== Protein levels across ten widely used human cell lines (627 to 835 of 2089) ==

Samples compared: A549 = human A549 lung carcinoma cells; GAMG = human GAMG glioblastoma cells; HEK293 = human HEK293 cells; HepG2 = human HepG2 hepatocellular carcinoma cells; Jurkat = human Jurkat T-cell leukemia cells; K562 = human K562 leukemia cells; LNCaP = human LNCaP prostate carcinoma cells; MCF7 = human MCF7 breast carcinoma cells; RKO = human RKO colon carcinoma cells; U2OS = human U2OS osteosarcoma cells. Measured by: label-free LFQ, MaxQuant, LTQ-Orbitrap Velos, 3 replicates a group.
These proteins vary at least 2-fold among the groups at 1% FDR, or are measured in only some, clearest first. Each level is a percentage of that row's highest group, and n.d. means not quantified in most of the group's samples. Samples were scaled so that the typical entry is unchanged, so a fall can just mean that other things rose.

gene	accession	description	A549	GAMG	HEK293	HepG2	Jurkat	K562	LNCaP	MCF7	RKO	U2OS
ITGAV	P06756	Integrin alpha-V	62	100	16	42	6	10	20	43	7	62
OAS3	Q9Y6K5	2'-5'-oligoadenylate synthase 3	55	100	6	19	24	3	16	14	57	8
GM2A	P17900	Ganglioside GM2 activator	<1	25	2	2	2	3	100	2	2	8
ADD3	Q9UEY8	Gamma-adducin	5	45	55	96	100	28	72	5	6	85
ECI2	O75521	Enoyl-CoA delta isomerase 2	23	39	10	63	34	16	100	12	20	4
PARP14	Q460N5	Protein mono-ADP-ribosyltransferase PARP14	13	100	12	5	6	4	<1	24	9	48
FLNB	O75369	Filamin-B	81	100	11	30	16	10	12	11	19	27
RBM47	A0AV96	RNA-binding protein 47	42	3	2	5	2	n.d.	100	25	3	2
PTPN7	P35236	Tyrosine-protein phosphatase non-receptor type 7	1	n.d.	3	3	100	4	4	6	66	7
CDK2	P24941	Cyclin-dependent kinase 2	19	17	48	4	100	55	8	26	40	33
MAGED2	Q9UNF1	Melanoma-associated antigen D2	48	68	28	19	20	10	14	28	6	100
RAB32	Q13637	Ras-related protein Rab-32	29	86	18	40	2	6	10	7	4	100
SLC25A15	Q9Y619	Mitochondrial ornithine transporter 1	24	5	6	65	2	3	100	73	8	5
NUDT18	Q6ZVK8	8-oxo-dGDP phosphatase NUDT18	10	100	n.d.	5	14	n.d.	33	4	3	3
ASF1B	Q9NVP2	Histone chaperone ASF1B	4	4	38	3	57	40	2	100	3	37
CRMP1	Q14194	Dihydropyrimidinase-related protein 1	<1	1	<1	n.d.	n.d.	n.d.	1	n.d.	n.d.	100
FNDC3B	Q53EP0	Fibronectin type III domain-containing protein 3B	83	54	11	100	6	4	25	22	13	43
PBDC1	Q9BVG4	Protein PBDC1	49	52	100	54	2	44	26	20	64	83
PEX11G	Q96HA9	Peroxisomal membrane protein 11C	n.d.	n.d.	<1	n.d.	n.d.	n.d.	100	n.d.	n.d.	n.d.
CTSC	P53634	Dipeptidyl peptidase 1	24	3	20	79	42	100	3	8	21	24
ANK2	Q01484	Ankyrin-2	2	23	96	100	10	11	3	n.d.	6	6
CIT	O14578	Citron Rho-interacting kinase	38	7	11	67	100	15	4	11	3	30
GABARAPL2	P60520	Gamma-aminobutyric acid receptor-associated protein-like 2	5	11	20	6	100	45	6	77	87	41
ARHGEF10L	Q9HCE6	Rho guanine nucleotide exchange factor 10-like protein	8	5	13	100	3	2	2	1	8	6
CAMSAP2	Q08AD1	Calmodulin-regulated spectrin-associated protein 2	51	43	24	4	3	5	32	28	24	100
MRS2	Q9HD23	Magnesium transporter MRS2 homolog, mitochondrial	n.d.	5	8	87	10	100	2	14	100	1
APMAP	Q9HDC9	Adipocyte plasma membrane-associated protein	59	61	7	100	22	10	41	45	16	20
PRDX2	P32119	Peroxiredoxin-2	<1	8	26	72	16	48	100	41	21	20
TPD52L1	Q16890	Tumor protein D53	19	4	5	1	2	7	38	100	5	2
AKR1A1	P14550	Aldo-keto reductase family 1 member A1	100	22	12	22	10	8	40	2	14	7
ACAD11	Q709F0	Acyl-CoA dehydrogenase family member 11	<1	4	16	9	n.d.	4	3	3	100	2
GALNT6	Q8NCL4	Polypeptide N-acetylgalactosaminyltransferase 6	2	8	6	4	9	5	5	100	77	3
DGKH	Q86XP1	Diacylglycerol kinase eta	n.d.	1	2	n.d.	4	n.d.	100	3	6	n.d.
DGKE	P52429	Diacylglycerol kinase epsilon	2	n.d.	13	5	21	13	36	9	100	14
FAM50A	Q14320	Protein FAM50A	99	90	100	44	39	40	32	2	38	36
ANXA6	A6NN80	Annexin A6, isoform CRA_c	11	84	21	46	100	10	33	17	18	55
USP11	P51784	Ubiquitin carboxyl-terminal hydrolase 11	22	12	27	65	100	14	8	20	3	37
TGFB1I1	O43294	Transforming growth factor beta-1-induced transcript 1 protein	100	80	2	n.d.	n.d.	2	n.d.	2	44	25
CD274	Q9NZQ7	Programmed cell death 1 ligand 1	n.d.	n.d.	n.d.	n.d.	n.d.	n.d.	3	n.d.	100	<1
TUBA2	Q1ZYQ1	Alpha-tubulin 2	1	n.d.	n.d.	n.d.	n.d.	n.d.	n.d.	n.d.	1	100
ACTN1	P12814	Alpha-actinin-1	84	95	19	57	24	21	6	39	41	100
EPB41L5	Q9HCM4	Band 4.1-like protein 5	4	9	87	37	18	39	87	100	10	50
ARMCX3	Q9UH62	Armadillo repeat-containing X-linked protein 3	8	33	16	29	4	5	81	18	100	38
DKFZp434J046	Q9UFV9	Uncharacterized protein DKFZp434J046	18	7	34	3	100	38	5	3	11	27
UBE2G2	P60604	Ubiquitin-conjugating enzyme E2 G2	45	49	69	19	20	100	2	24	22	15
PFKP	Q01813	ATP-dependent 6-phosphofructokinase, platelet type	100	71	29	7	59	13	28	48	18	12
SIAE	Q9HAT2	Sialate O-acetylesterase	5	9	3	19	3	5	100	11	2	2
ACAD10	Q6JQN1	Acyl-CoA dehydrogenase family member 10	5	23	11	17	34	4	100	4	2	3
SKIC3	Q6PGP7	Superkiller complex protein 3	64	100	81	22	49	3	39	39	16	52
CAPN5	O15484	Calpain-5	9	88	n.d.	2	13	n.d.	100	18	n.d.	66
SEMA7A	O75326	Semaphorin-7A	n.d.	49	n.d.	26	16	4	1	n.d.	n.d.	100
ADAM9	Q13443	Disintegrin and metalloproteinase domain-containing protein 9	68	100	16	18	2	11	58	20	69	14
BAIAP2L1	Q9UHR4	BAR/IMD domain-containing adapter protein 2-like 1	100	25	97	24	2	38	21	63	18	32
MAPRE2	Q15555	Microtubule-associated protein RP/EB family member 2	38	40	42	97	82	100	12	6	4	35
SESN1	Q9Y6P5	Sestrin-1	n.d.	3	100	n.d.	3	n.d.	2	<1	n.d.	5
UNC93B1	Q9H1C4	Protein unc-93 homolog B1	100	49	2	2	2	3	5	8	13	14
FSD1	Q9BTV5	Fibronectin type III and SPRY domain-containing protein 1	3	6	100	2	50	6	1	8	5	46
CPA4	Q9UI42	Carboxypeptidase A4	1	67	n.d.	n.d.	n.d.	21	4	2	n.d.	100
PSPH	P78330	Phosphoserine phosphatase	13	2	15	100	22	3	70	8	32	37
ABCC1	P33527	Multidrug resistance-associated protein 1	100	36	7	28	19	12	38	12	15	6
MARS2	Q96GW9	Methionine--tRNA ligase, mitochondrial	10	3	8	84	10	5	71	22	100	6
NQO2	P16083	Ribosyldihydronicotinamide dehydrogenase [quinone]	9	19	1	16	14	100	8	3	52	3
CLYBL	Q8N0X4	Citramalyl-CoA lyase, mitochondrial	13	5	3	81	50	n.d.	100	3	3	3
DDAH1	O94760	N(G),N(G)-dimethylarginine dimethylaminohydrolase 1	4	20	100	44	6	3	24	2	26	9
TBC1D10A	Q9BXI6	TBC1 domain family member 10A	3	31	2	3	100	2	17	37	8	14
PHGDH	O43175	D-3-phosphoglycerate dehydrogenase	12	4	34	100	45	10	85	33	15	33
ALDH6A1	Q02252	Methylmalonate-semialdehyde/malonate-semialdehyde dehydrogenase [acylating], mitochondrial	3	8	16	47	17	5	100	25	12	10
GSE1	Q14687	Genetic suppressor element 1	14	1	34	4	37	100	41	21	6	9
AFAP1L2	Q8N4X5	Actin filament-associated protein 1-like 2	11	100	n.d.	n.d.	<1	n.d.	n.d.	2	n.d.	n.d.
CHD3	Q12873	Chromodomain-helicase-DNA-binding protein 3	62	16	37	2	100	40	73	16	28	21
LUZP1	Q86V48	Leucine zipper protein 1	42	100	22	6	3	5	1	6	20	47
MCM5	P33992	DNA replication licensing factor MCM5	45	19	51	5	100	78	19	55	30	37
APP	P05067	Amyloid-beta precursor protein	57	85	28	100	5	16	61	50	16	75
FDXR	P22570	NADPH:adrenodoxin oxidoreductase, mitochondrial	42	7	9	100	9	12	41	27	23	39
UGT2B7	P16662	UDP-glucuronosyltransferase 2B7	n.d.	n.d.	n.d.	100	n.d.	n.d.	n.d.	<1	n.d.	n.d.
SRC	P12931	Proto-oncogene tyrosine-protein kinase Src	100	39	20	38	9	4	20	13	15	13
VCL	P18206	Vinculin	100	75	18	19	4	32	15	12	7	39
IFITM3	Q01628	Interferon-induced transmembrane protein 3	n.d.	100	n.d.	13	2	n.d.	n.d.	28	53	6
ZNF512	Q96ME7	Zinc finger protein 512	17	10	20	12	100	11	35	2	14	21
MSH3	P20585	DNA mismatch repair protein Msh3	16	27	100	7	1	28	3	25	2	23
MCM7	P33993	DNA replication licensing factor MCM7	100	9	15	2	25	18	6	20	16	11
RPS6KA5	O75582	Ribosomal protein S6 kinase alpha-5	6	8	59	3	56	5	100	31	9	6
RRM2	P31350	Ribonucleoside-diphosphate reductase subunit M2	47	24	65	13	100	87	5	61	10	71
FOSL2	P15408	Fos-related antigen 2	58	21	n.d.	4	1	n.d.	1	7	4	100
GNB4	Q9HAV0	Guanine nucleotide-binding protein subunit beta-4	10	100	17	n.d.	<1	3	<1	n.d.	n.d.	30
LARP4	Q71RC2	La-related protein 4	41	11	9	13	3	42	14	41	17	100
SAMD4A	Q9UPU9	Protein Smaug homolog 1	n.d.	3	2	3	n.d.	n.d.	n.d.	n.d.	31	100
UBE2Z	Q9H832	Ubiquitin-conjugating enzyme E2 Z	35	71	33	73	5	10	37	100	55	76
ABLIM1	O14639	Actin-binding LIM protein 1	15	3	10	4	9	2	8	2	5	100
RBPJ	Q06330	Recombining binding protein suppressor of hairless	3	10	39	6	48	19	26	20	100	38
NIPSNAP2	O75323	Protein NipSnap homolog 2	34	23	10	22	49	2	100	7	10	8
PPP1R13L	Q8WUF5	RelA-associated inhibitor	4	25	11	2	2	4	4	75	5	100
MX1	P20591	Interferon-induced GTP-binding protein Mx1	n.d.	100	2	1	5	3	n.d.	n.d.	4	n.d.
HERC5	Q9UII4	E3 ISG15--protein ligase HERC5	5	43	60	3	100	3	3	3	17	n.d.
GINS3	Q9BRX5	DNA replication complex GINS protein PSF3	54	21	87	5	100	86	5	41	13	54
CDC42EP4	Q9H3Q1	Cdc42 effector protein 4	8	5	9	1	<1	9	6	14	3	100
DBT	P11182	Lipoamide acyltransferase component of branched-chain alpha-keto acid dehydrogenase complex, mitochondrial	4	7	10	6	9	4	100	4	8	3
TXNRD2	Q9NNW7	Thioredoxin reductase 2, mitochondrial	4	4	12	16	<1	12	100	13	6	5
MCAM	P43121	Cell surface glycoprotein MUC18	3	81	8	4	2	15	7	8	n.d.	100
APPL2	Q8NEU8	DCC-interacting protein 13-beta	24	62	7	18	2	6	100	22	7	32
NIPSNAP1	Q9BPW8	Protein NipSnap homolog 1	44	18	10	70	60	3	100	38	37	21
FAM169A	Q9Y6X4	Soluble lamin-associated protein of 75 kDa	12	23	12	100	22	3	26	4	33	5
DERL1	Q9BUN8	Derlin-1	18	12	5	10	16	2	8	100	22	60
PTPN12	Q05209	Tyrosine-protein phosphatase non-receptor type 12	100	63	5	6	2	24	4	11	n.d.	78
CYB561	P49447	Transmembrane ascorbate-dependent reductase CYB561	<1	n.d.	n.d.	n.d.	n.d.	n.d.	100	36	n.d.	n.d.
MTCL1	Q9Y4B5	Microtubule cross-linking factor 1	99	100	18	3	10	6	7	17	62	52
HELZ2	Q9BYK8	3'-5' exoribonuclease HELZ2	3	100	13	19	2	3	6	41	11	5
FANCD2	Q9BXW9	Fanconi anemia group D2 protein	51	15	70	3	89	50	12	100	38	76
LYN	P07948	Tyrosine-protein kinase Lyn	44	100	83	42	2	59	16	3	43	31
ACSL4	O60488	Long-chain-fatty-acid--CoA ligase 4	29	95	14	100	17	12	9	10	36	19
TJP2	Q9UDY2	Tight junction protein 2	16	100	21	68	4	7	11	24	3	47
GCFC2	P16383	Intron Large complex component GCFC2	3	7	67	24	20	22	17	6	100	26
POLE	Q07864	DNA polymerase epsilon catalytic subunit A	25	19	77	7	20	100	3	50	17	49
RCC1L	Q96I51	RCC1-like G exchanging factor-like protein	24	15	29	21	3	100	58	42	16	23
SLC2A1	P11166	Solute carrier family 2, facilitated glucose transporter member 1	100	46	6	52	5	8	10	16	4	12
COBLL1	Q53SF7	Cordon-bleu protein-like 1	2	10	8	100	n.d.	3	74	15	7	6
NADK2	Q4G0N4	NAD kinase 2, mitochondrial	11	5	7	42	10	11	100	5	7	5
ESYT2	A0FGR8	Extended synaptotagmin-2	30	40	12	20	100	24	23	31	11	3
GRB7	Q14451	Growth factor receptor-bound protein 7	19	n.d.	n.d.	100	<1	n.d.	2	23	n.d.	n.d.
TRIP13	Q15645	Pachytene checkpoint protein 2 homolog	62	63	54	3	100	47	8	53	22	46
PBK	Q96KB5	Lymphokine-activated killer T-cell-originated protein kinase	21	9	32	2	16	42	5	24	12	100
CHMP2A	O43633	Charged multivesicular body protein 2a	82	50	34	2	28	12	100	37	11	6
MICAL1	Q8TDZ2	[F-actin]-monooxygenase MICAL1	4	58	3	8	100	2	2	3	7	3
ATAD2	Q6PL18	ATPase family AAA domain-containing protein 2	38	8	29	14	82	31	4	100	18	88
PSAT1	Q9Y617	Phosphoserine aminotransferase	22	10	19	100	33	13	62	8	33	8
NFKB2	Q00653	Nuclear factor NF-kappa-B p100 subunit	31	9	10	11	37	3	11	19	100	29
RCN1	Q15293	Reticulocalbin-1	87	91	47	52	7	7	73	35	21	100
FRMD4A	Q9P2Q2	FERM domain-containing protein 4A	n.d.	n.d.	<1	n.d.	n.d.	n.d.	n.d.	n.d.	100	2
SCARB2	Q14108	Lysosome membrane protein 2	10	46	14	47	5	5	100	15	23	40
ZNF503	Q96F45	Zinc finger protein 503	n.d.	n.d.	100	n.d.	n.d.	n.d.	3	3	1	4
DOP1B	Q9Y3R5	Protein DOP1B	7	100	16	11	70	6	16	95	4	5
IGFBP4	P22692	Insulin-like growth factor-binding protein 4	100	n.d.	n.d.	n.d.	n.d.	n.d.	n.d.	n.d.	1	n.d.
PCCB	P05166	Propionyl-CoA carboxylase beta chain, mitochondrial	14	6	6	39	23	13	100	10	3	5
P2RX4	Q99571	P2X purinoceptor 4	7	100	n.d.	3	2	n.d.	10	8	10	3
EHD1	Q9H4M9	EH domain-containing protein 1	61	100	17	26	49	25	5	39	22	58
SQLE	Q14534	Squalene monooxygenase	14	23	2	49	16	9	6	100	6	41
AKAP13	Q12802	A-kinase anchor protein 13	100	84	27	6	4	8	4	18	10	17
NIBAN1	Q9BZQ8	Protein Niban 1	2	10	22	3	2	10	100	3	2	2
AHR	P35869	Aryl hydrocarbon receptor	2	100	<1	3	n.d.	n.d.	n.d.	5	3	n.d.
MIER1	Q8N108	Mesoderm induction early response protein 1	9	24	100	3	95	13	12	10	8	32
TWSG1	Q9GZX9	Twisted gastrulation protein homolog 1	2	8	10	n.d.	n.d.	100	n.d.	3	21	38
OSBPL6	Q9BZF3	Oxysterol-binding protein-related protein 6	7	20	100	n.d.	5	47	4	11	n.d.	78
MPI	P34949	Mannose-6-phosphate isomerase	14	27	39	31	20	4	100	5	48	3
ARMC10	Q8N2F6	Armadillo repeat-containing protein 10	18	57	6	12	27	56	88	100	72	22
EHBP1	Q8NDI1	EH domain-binding protein 1	100	19	36	81	7	8	5	12	5	30
FASN	P49327	Fatty acid synthase	70	54	25	100	5	48	20	39	28	33
EPB41	P11171	Protein 4.1	7	12	54	31	52	100	35	8	20	15
IFIH1	Q9BYX4	Interferon-induced helicase C domain-containing protein 1	n.d.	48	2	9	15	n.d.	8	100	n.d.	12
AMPH	P49418	Amphiphysin	n.d.	100	4	n.d.	2	n.d.	7	n.d.	8	50
CGGBP1	Q9UFW8	CGG triplet repeat-binding protein 1	10	3	52	5	100	77	41	56	17	92
NAAA	Q02083	N-acylethanolamine-hydrolyzing acid amidase	1	<1	3	5	6	10	100	19	n.d.	n.d.
DAB2	P98082	Disabled homolog 2	5	100	4	5	2	15	2	3	5	57
CDC42BPB	Q9Y5S2	Serine/threonine-protein kinase MRCK beta	61	81	29	28	5	16	55	100	15	48
ADD1	P35611	Alpha-adducin	54	64	100	73	80	92	62	9	2	73
LMO7	Q8WWI1	LIM domain only protein 7	100	23	8	61	6	5	4	22	7	56
CORO1C	Q9ULV4	Coronin-1C	67	99	34	44	28	56	5	16	100	63
HLA-C	P10321	HLA class I histocompatibility antigen, C alpha chain	25	100	3	6	16	3	3	1	6	3
PLPP3	O14495	Phospholipid phosphatase 3	40	22	7	100	n.d.	n.d.	42	2	n.d.	9
TRMT2A	Q8IZ69	tRNA (uracil-5-)-methyltransferase homolog A	4	4	18	2	14	100	14	15	10	12
DLGAP5	Q15398	Disks large-associated protein 5	27	25	35	5	51	89	2	33	5	100
SLC25A40	Q8TBP6	Mitochondrial glutathione transporter SLC25A40	35	39	4	9	41	90	100	31	10	6
CARMIL2	Q6F5E8	Capping protein, Arp2/3 and myosin-I linker protein 2	n.d.	n.d.	n.d.	n.d.	100	<1	n.d.	n.d.	3	7
TJAP1	Q5JTD0	Tight junction-associated protein 1	3	11	5	13	5	3	10	23	19	100
DLG3	Q92796	Disks large homolog 3	4	4	42	3	11	10	100	50	2	5
FAIM	Q9NVQ4	Fas apoptotic inhibitory molecule 1	9	16	100	3	3	3	7	8	2	7
OAT	P04181	Ornithine aminotransferase, mitochondrial	53	35	89	51	13	100	6	31	32	57
PLBD1	Q6P4A8	Phospholipase B-like 1	<1	n.d.	7	6	n.d.	n.d.	2	100	26	n.d.
FAM83H	Q6ZRV2	Protein FAM83H	14	2	2	5	4	9	6	100	41	7
BNIP3	Q12983	BCL2/adenovirus E1B 19 kDa protein-interacting protein 3	2	4	n.d.	4	6	n.d.	100	4	n.d.	2
LYPLAL1	Q5VWZ2	Lysophospholipase-like protein 1	15	14	2	18	20	1	100	4	20	5
LASP1	Q14847	LIM and SH3 domain protein 1	100	58	20	33	15	26	4	24	18	77
EPS8L2	Q9H6S3	Epidermal growth factor receptor kinase substrate 8-like protein 2	42	24	3	100	3	2	27	80	8	13
CCNB1	P14635	G2/mitotic-specific cyclin-B1	26	13	16	6	35	100	3	70	3	94
AJUBA	Q96IF1	LIM domain-containing protein ajuba	22	7	5	100	n.d.	3	5	n.d.	10	62
PCYT1A	P49585	Choline-phosphate cytidylyltransferase A	30	100	35	36	15	14	67	83	65	4
NDRG1	Q92597	Protein NDRG1	6	26	12	24	8	n.d.	81	11	12	100
LIG4	P49917	DNA ligase 4	10	22	12	14	100	2	18	20	51	12
SPAG5	Q96R06	Sperm-associated antigen 5	18	3	15	n.d.	9	100	3	4	4	46
MAP7D1	Q3KQU3	MAP7 domain-containing protein 1	16	29	11	3	3	25	3	8	3	100
PYGB	P11216	Glycogen phosphorylase, brain form	56	100	23	76	21	6	39	37	37	16
LGMN	Q99538	Legumain	8	17	100	37	28	1	15	39	11	81
RAP1GAP2	Q684P5	Rap1 GTPase-activating protein 2	n.d.	1	2	6	100	2	6	7	<1	9
CROT	Q9UKG9	Peroxisomal carnitine O-octanoyltransferase	100	27	11	48	24	n.d.	49	3	7	6
TFAP2C	Q92754	Transcription factor AP-2 gamma	2	n.d.	1	3	2	4	6	100	2	n.d.
B2M	P61769	Beta-2-microglobulin	16	100	5	27	72	11	2	16	40	14
GMDS	O60547	GDP-mannose 4,6 dehydratase	5	17	22	100	38	8	18	13	6	4
BRIP1	Q9BX63	Fanconi anemia group J protein	5	2	7	3	7	7	4	100	6	17
XYLB	O75191	Xylulose kinase	7	2	13	100	18	11	36	5	49	26
PTPN9	P43378	Tyrosine-protein phosphatase non-receptor type 9	53	46	100	3	12	5	13	10	32	7
MECR	Q9BV79	Enoyl-[acyl-carrier-protein] reductase, mitochondrial	2	7	n.d.	3	16	2	100	6	10	1
CGN	Q9P2M7	Cingulin	5	22	40	10	18	1	17	100	10	16
CORO7	P57737	Coronin-7	5	38	61	19	100	89	11	93	75	73
SLC39A14	Q15043	Metal cation symporter ZIP14	68	43	22	100	2	15	31	39	77	85
CFAP36	Q96G28	Cilia- and flagella-associated protein 36	57	33	62	2	38	100	10	15	44	77
RAD51C	O43502	DNA repair protein RAD51 homolog 3	10	2	11	2	5	17	1	100	21	17
SLC38A2	Q96QD8	Sodium-coupled neutral amino acid symporter 2	14	33	10	100	5	4	6	13	15	10
ACADVL	P49748	Very long-chain specific acyl-CoA dehydrogenase, mitochondrial	30	16	5	18	18	12	100	14	27	23
ZYX	Q15942	Zyxin	46	59	17	9	7	36	5	19	100	51
KIF4A	O95239	Chromosome-associated kinesin KIF4A	40	22	37	4	24	59	3	58	7	100
B4GAT1	O43505	Beta-1,4-glucuronyltransferase 1	3	5	9	100	4	3	42	6	9	3
GSTM3	P21266	Glutathione S-transferase Mu 3	6	100	37	60	58	5	83	10	49	36
ILK	Q13418	Scaffold protein ILK	30	51	20	24	35	4	10	28	10	100
POLA2	Q14181	DNA polymerase alpha subunit B	66	19	100	4	26	77	6	49	14	74
CRTAP	O75718	Cartilage-associated protein	58	100	60	78	11	25	6	17	7	77
MCM2	P49736	DNA replication licensing factor MCM2	34	17	55	7	100	66	13	63	35	56
DNPH1	O43598	5-hydroxymethyl-dUMP N-hydrolase	34	3	14	13	58	33	93	100	20	11
DHRS7	Q9Y394	Dehydrogenase/reductase SDR family member 7	14	19	9	16	22	6	100	12	23	20
FHL3	Q13643	Four and a half LIM domains protein 3	6	12	27	10	5	100	2	4	24	91
TRAF3IP3	Q9Y228	TRAF3-interacting JNK-activating modulator	n.d.	n.d.	<1	<1	100	<1	n.d.	n.d.	1	1